Polar metabolites in whole brain of mice fed milk exosome–sufficient or –depleted diets, with or without kainic acid seizures

Male and female C57BL/6J mice were fed a diet containing bovine milk exosomes with their miRNA cargo intact, or an exosome- and RNA-depleted version, from weaning until adulthood. Mice in each diet group then received either kainic acid, a glutamate receptor agonist that induces seizures and is widely used to model epilepsy, or a vehicle injection. Whole brains were collected after transcardial perfusion, and polar metabolites were measured by GC-MS after derivatization.

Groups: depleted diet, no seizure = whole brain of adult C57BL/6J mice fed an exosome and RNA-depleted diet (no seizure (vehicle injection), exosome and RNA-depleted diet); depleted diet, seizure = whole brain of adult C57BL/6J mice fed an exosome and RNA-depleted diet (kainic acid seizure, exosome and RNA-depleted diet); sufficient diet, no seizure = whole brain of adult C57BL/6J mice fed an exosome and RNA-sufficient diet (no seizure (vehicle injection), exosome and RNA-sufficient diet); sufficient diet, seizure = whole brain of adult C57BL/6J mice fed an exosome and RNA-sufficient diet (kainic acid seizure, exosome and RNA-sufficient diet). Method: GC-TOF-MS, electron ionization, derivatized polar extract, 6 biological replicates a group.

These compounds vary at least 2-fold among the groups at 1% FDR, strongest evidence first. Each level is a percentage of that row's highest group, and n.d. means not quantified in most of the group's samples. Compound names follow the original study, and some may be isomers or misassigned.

{"metabolite": "Glucosamine 6-phosphate", "depleted diet, no seizure": 100, "depleted diet, seizure": 7, "sufficient diet, no seizure": 59, "sufficient diet, seizure": 37}
{"metabolite": "Fructose 6-phosphate", "depleted diet, no seizure": 100, "depleted diet, seizure": 19, "sufficient diet, no seizure": 60, "sufficient diet, seizure": 49}
{"metabolite": "Fumaric acid", "depleted diet, no seizure": 45, "depleted diet, seizure": 68, "sufficient diet, no seizure": 100, "sufficient diet, seizure": 47}
{"metabolite": "Guanosine", "depleted diet, no seizure": 100, "depleted diet, seizure": 41, "sufficient diet, no seizure": 89, "sufficient diet, seizure": 65}

Several varying rows are sugar phosphates on the glycolytic and hexosamine routes, such as glucosamine 6-phosphate and fructose 6-phosphate, together with the purine nucleoside guanosine. These are lower in seizure brains than in vehicle brains on both diets, with the steepest drop on the depleted diet. Sugar phosphates with similar structures can be hard to tell apart in GC-MS, so such names should be taken as tentative.